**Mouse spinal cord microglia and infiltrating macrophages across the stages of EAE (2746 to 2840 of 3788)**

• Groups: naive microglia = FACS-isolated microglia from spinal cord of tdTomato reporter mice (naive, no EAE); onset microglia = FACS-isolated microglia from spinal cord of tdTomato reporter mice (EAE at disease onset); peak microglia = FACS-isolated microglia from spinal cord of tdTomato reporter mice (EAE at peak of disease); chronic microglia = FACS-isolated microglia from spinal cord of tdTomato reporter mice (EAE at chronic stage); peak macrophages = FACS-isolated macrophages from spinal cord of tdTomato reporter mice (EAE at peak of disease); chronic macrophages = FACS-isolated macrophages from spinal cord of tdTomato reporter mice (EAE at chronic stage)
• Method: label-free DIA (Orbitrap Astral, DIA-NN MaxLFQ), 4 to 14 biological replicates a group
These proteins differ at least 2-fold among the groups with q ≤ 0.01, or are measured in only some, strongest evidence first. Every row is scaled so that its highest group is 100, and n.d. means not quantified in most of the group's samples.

| gene | accession | protein | naive microglia | onset microglia | peak microglia | chronic microglia | peak macrophages | chronic macrophages |
| --- | --- | --- | --- | --- | --- | --- | --- | --- |
| Fyttd1 | Q91Z49 | UAP56-interacting factor | 77 | 100 | 46 | 55 | 56 | 39 |
| Ndufa7 | Q9Z1P6 | NADH dehydrogenase [ubiquinone] 1 alpha subcomplex subunit 7 | 73 | 73 | 83 | 100 | 85 | 44 |
| Gas6 | Q61592 | Growth arrest-specific protein 6 | 78 | 97 | 100 | 99 | 32 | n.d. |
| Clk1 | P22518 | Dual specificity protein kinase CLK1 | 96 | 100 | 55 | 65 | 49 | 49 |
| Cenpo | Q8K015 | Centromere protein O | 45 | 34 | 83 | 57 | 100 | 71 |
| Mphosph10 | Q810V0 | U3 small nucleolar ribonucleoprotein protein MPP10 | 100 | 99 | 95 | 68 | 48 | 65 |
| Ahsa2 | Q8N9S3 | Activator of 90 kDa heat shock protein ATPase homolog 2 | 69 | 49 | 95 | 57 | 100 | 92 |
| Abhd4 | Q8VD66 | (Lyso)-N-acylphosphatidylethanolamine lipase | 87 | 83 | 81 | 100 | 63 | 49 |
| Cd14 | P10810 | Monocyte differentiation antigen CD14 | 43 | 61 | 50 | 50 | 100 | 38 |
| Tmem143 | Q8VD26 | Transmembrane protein 143 | 95 | 67 | 90 | 100 | 41 | 54 |
| Txndc12 | Q9CQU0 | Thioredoxin domain-containing protein 12 | 74 | 74 | 100 | 84 | 81 | 42 |
| Fam3c | Q91VU0 | Protein FAM3C | 79 | 88 | 100 | 87 | 63 | 49 |
| Kctd10 | Q922M3 | BTB/POZ domain-containing adapter for CUL3-mediated RhoA degradation protein 3 | 55 | 45 | 58 | 49 | 100 | 78 |
| Wdr82 | Q8BFQ4 | WD repeat-containing protein 82 | 85 | 100 | 54 | 69 | 44 | 65 |
| Enpp1 | P06802 | Ectonucleotide pyrophosphatase/phosphodiesterase family member 1 | 55 | 59 | 66 | 100 | 47 | 66 |
| Thoc3 | Q8VE80 | THO complex subunit 3 | 84 | 100 | 76 | 75 | 62 | 49 |
| Usf2 | Q64705 | Upstream stimulatory factor 2 | 90 | 100 | 57 | 63 | 75 | 40 |
| Ptgs2 | Q05769 | Prostaglandin G/H synthase 2 | n.d. | n.d. | 24 | n.d. | 100 | 29 |
| Rbm26 | Q6NZN0 | RNA-binding protein 26 | 96 | 100 | 44 | 51 | 53 | 65 |
| Zw10 | O54692 | Centromere/kinetochore protein zw10 homolog | 69 | 47 | 100 | 64 | 97 | 93 |
| Nudt14 | Q9D142 | Uridine diphosphate glucose pyrophosphatase NUDT14 | 82 | 88 | 71 | 100 | 49 | 70 |
| Rfc1 | P35601 | Replication factor C subunit 1 | 76 | 83 | 84 | 46 | 79 | 100 |
| Gnai1 | B2RSH2 | Guanine nucleotide-binding protein G(i) subunit alpha-1 | 100 | 72 | 69 | 68 | 37 | n.d. |
| Arl2 | Q9D0J4 | ADP-ribosylation factor-like protein 2 | 48 | 46 | 89 | 88 | 100 | 74 |
| Sft2d2 | Q8VD57 | Vesicle transport protein SFT2B | 92 | 86 | 43 | 59 | 46 | 100 |
| Q8VE95 | Q8VE95 | UPF0598 protein C8orf82 homolog | 50 | 58 | 47 | 100 | 57 | 43 |
| Snrpc | Q62241 | U1 small nuclear ribonucleoprotein C | 79 | 91 | 71 | 100 | 96 | 41 |
| Sh3gl1 | Q62419 | Endophilin-A2 | 41 | 42 | 78 | 73 | 100 | 53 |
| Homer1 | Q9Z2Y3 | Homer protein homolog 1 | 52 | n.d. | 54 | 44 | 100 | n.d. |
| Thap11 | Q9JJD0 | THAP domain-containing protein 11 | 93 | 100 | 40 | 67 | 76 | 46 |
| Trpm2 | Q91YD4 | Transient receptor potential cation channel subfamily M member 2 | 46 | 41 | 100 | 66 | 52 | n.d. |
| Itih3 | Q61704 | Inter-alpha-trypsin inhibitor heavy chain H3 | n.d. | 100 | 39 | 34 | 29 | n.d. |
| Btla | Q7TSA3 | B- and T-lymphocyte attenuator | n.d. | n.d. | n.d. | n.d. | 27 | 100 |
| Smarcb1 | Q9Z0H3 | SWI/SNF-related matrix-associated actin-dependent regulator of chromatin subfamily B member 1 | 82 | 100 | 54 | 55 | 56 | 49 |
| Eogt | Q8BYW9 | EGF domain-specific O-linked N-acetylglucosamine transferase | 86 | 89 | 100 | 100 | 43 | 50 |
| Dnajc21 | E9Q8D0 | DnaJ homolog subfamily C member 21 | 59 | 47 | 73 | 46 | 100 | 90 |
| Mrps35 | Q8BJZ4 | Small ribosomal subunit protein mS35 | 50 | 46 | 100 | 64 | 74 | 49 |
| Gins1 | Q9CZ15 | DNA replication complex GINS protein PSF1 | n.d. | n.d. | 77 | 29 | 100 | 35 |
| Phf14 | Q9D4H9 | PHD finger protein 14 | 86 | 100 | 53 | 49 | 55 | 57 |
| Rimoc1 | Q8BR90 | RAB7A-interacting MON1-CCZ1 complex subunit 1 | 85 | 91 | 46 | 100 | 59 | 58 |
| Tbc1d8b | A3KGB4 | TBC1 domain family member 8B | 58 | 49 | 90 | 73 | 100 | 90 |
| Acsbg1 | Q99PU5 | Long-chain-fatty-acid--CoA ligase ACSBG1 | 100 | 58 | 38 | 44 | 27 | 27 |
| Cwf19l1 | Q8CI33 | CWF19-like protein 1 | 78 | 100 | 53 | 76 | 49 | 63 |
| Cpne6 | Q9Z140 | Copine-6 | 55 | 100 | 65 | 85 | 36 | n.d. |
| Rrp7a | Q9D1C9 | Ribosomal RNA-processing protein 7 homolog A | 68 | 59 | 100 | 83 | 49 | 42 |
| Ndor1 | A2AI05 | NADPH-dependent diflavin oxidoreductase 1 | 45 | 42 | 77 | 59 | 100 | 94 |
| Mbd1 | Q9Z2E2 | Methyl-CpG-binding domain protein 1 | 70 | 100 | 41 | 44 | 45 | 47 |
| Pgrmc1 | O55022 | Membrane-associated progesterone receptor component 1 | 87 | 100 | 60 | 92 | 87 | 46 |
| Aida | Q8C4Q6 | Axin interactor, dorsalization-associated protein | 37 | 51 | 61 | 71 | 100 | 67 |
| Ssr2 | Q9CPW5 | Translocon-associated protein subunit beta | 43 | 43 | 78 | 85 | 100 | 40 |
| Phf8 | Q80TJ7 | Histone lysine demethylase PHF8 | 82 | 100 | 49 | 60 | 71 | 83 |
| Slc25a40 | Q8BGP6 | Mitochondrial glutathione transporter SLC25A40 | 94 | 64 | 91 | 100 | 42 | 65 |
| Ighm | P01872 | Immunoglobulin heavy constant mu | 100 | 38 | 63 | 19 | 39 | 25 |
| Arf1 | P84078 | ADP-ribosylation factor 1 | 68 | 88 | 41 | 47 | 34 | 100 |
| Srebf2 | Q3U1N2 | Sterol regulatory element-binding protein 2 | n.d. | 27 | 55 | n.d. | 100 | 95 |
| Rnf180 | Q3U827 | E3 ubiquitin-protein ligase RNF180 | 74 | 42 | 100 | 92 | 45 | n.d. |
| Atp5f1e | P56382 | ATP synthase F(1) complex subunit epsilon, mitochondrial | 56 | 72 | 95 | 100 | 93 | 46 |
| Txnrd1 | Q9JMH6 | Thioredoxin reductase 1, cytoplasmic | 43 | 50 | 84 | 91 | 75 | 100 |
| Tmub1 | Q9JMG3 | Transmembrane and ubiquitin-like domain-containing protein 1 | 73 | 65 | 56 | 47 | 100 | 97 |
| Slc7a5 | Q9Z127 | Large neutral amino acids transporter small subunit 1 | 42 | 47 | 52 | 37 | 48 | 100 |
| Clpp | O88696 | ATP-dependent Clp protease proteolytic subunit, mitochondrial | 40 | 36 | 59 | 70 | 100 | 41 |
| Cbx4 | O55187 | E3 SUMO-protein ligase CBX4 | 63 | 100 | 31 | 40 | 34 | 38 |
| Pmm2 | Q9Z2M7 | Phosphomannomutase 2 | 58 | 59 | 88 | 96 | 100 | 43 |
| Snap29 | Q9ERB0 | Synaptosomal-associated protein 29 | 48 | 43 | 93 | 71 | 100 | 70 |
| Ptbp2 | Q91Z31 | Polypyrimidine tract-binding protein 2 | 100 | n.d. | n.d. | 36 | n.d. | n.d. |
| Rab11fip5 | Q8R361 | Rab11 family-interacting protein 5 | 72 | 60 | 76 | 100 | 43 | 58 |
| Wdr45 | Q91VM3 | WD repeat domain phosphoinositide-interacting protein 4 | 46 | 42 | 67 | 49 | 100 | 75 |
| Clstn1 | Q9EPL2 | Calsyntenin-1 | 87 | 100 | 39 | 42 | n.d. | n.d. |
| Itgae | Q60677 | Integrin alpha-E | n.d. | n.d. | n.d. | n.d. | 25 | 100 |
| Polr1a | O35134 | DNA-directed RNA polymerase I subunit RPA1 | 71 | 100 | 68 | 71 | 50 | 57 |
| Bles03 | Q8VD62 | UPF0696 protein C11orf68 homolog | 46 | 46 | 61 | 95 | 100 | 45 |
| Zfp90 | Q61967 | Zinc finger protein 90 | 100 | 85 | 53 | 75 | 33 | n.d. |
| Slu7 | Q8BHJ9 | Pre-mRNA-splicing factor SLU7 | 100 | 97 | 43 | 48 | 47 | 55 |
| Fgfr1op2 | Q9CRA9 | FGFR1 oncogene partner 2 homolog | n.d. | n.d. | 28 | 28 | 100 | n.d. |
| Msrb2 | Q78J03 | Methionine-R-sulfoxide reductase B2, mitochondrial | 100 | 97 | 46 | 89 | n.d. | n.d. |
| Polr3f | Q921X6 | DNA-directed RNA polymerase III subunit RPC6 | 76 | 100 | 69 | 79 | 51 | 47 |
| Rbm12b1 | Q80YR9 | RNA-binding protein 12B-A | 100 | 94 | 44 | 49 | 38 | 38 |
| Tti2 | Q8BGV4 | TELO2-interacting protein 2 | 36 | 41 | 60 | 51 | 100 | 79 |
| Puf60 | Q3UEB3 | Poly(U)-binding-splicing factor PUF60 | 83 | 86 | 73 | 94 | 100 | 47 |
| Rbm17 | Q8JZX4 | Splicing factor 45 | 83 | 100 | 49 | 53 | 51 | 64 |
| Celf1 | P28659 | CUGBP Elav-like family member 1 | 94 | 100 | 79 | 88 | 78 | 49 |
| Coq9 | Q8K1Z0 | Ubiquinone biosynthesis protein COQ9, mitochondrial | 86 | 92 | 64 | 100 | 49 | 41 |
| Ciapin1 | Q8WTY4 | Anamorsin | 35 | 29 | 47 | 39 | 100 | 46 |
| Braf | P28028 | Serine/threonine-protein kinase B-raf | 39 | 37 | 57 | 50 | 100 | 78 |
| Gsdme | Q9Z2D3 | Gasdermin-E | 69 | 43 | 51 | 50 | 100 | 80 |
| Efnb1 | P52795 | Ephrin-B1 | 100 | 82 | 48 | 38 | 28 | 49 |
| Pik3ap1 | Q9EQ32 | Phosphoinositide 3-kinase adapter protein 1 | 43 | 43 | 100 | 52 | 44 | 68 |
| Msantd2 | Q6NZR2 | Myb/SANT-like DNA-binding domain-containing protein 2 | 73 | 71 | 46 | 50 | 88 | 100 |
| Ppt2 | O35448 | Lysosomal thioesterase PPT2 | 46 | 44 | 91 | 100 | 98 | 54 |
| Emc7 | Q9EP72 | Endoplasmic reticulum membrane protein complex subunit 7 | 58 | 79 | 87 | 91 | 100 | 47 |
| Zcchc2 | Q69ZB8 | Zinc finger CCHC domain-containing protein 2 | 63 | 46 | 65 | 51 | 100 | 85 |
| Fhit | O89106 | Bis(5'-adenosyl)-triphosphatase | 100 | 73 | 44 | 35 | n.d. | n.d. |
| Scd2 | P13011 | Stearoyl-CoA desaturase 2 | 43 | 34 | 55 | 52 | 100 | 81 |
| Cbln4 | Q8BME9 | Cerebellin-4 | 100 | 86 | 33 | 37 | n.d. | n.d. |
| Nkap | Q9D0F4 | NF-kappa-B-activating protein | 91 | 100 | 53 | 57 | 50 | 57 |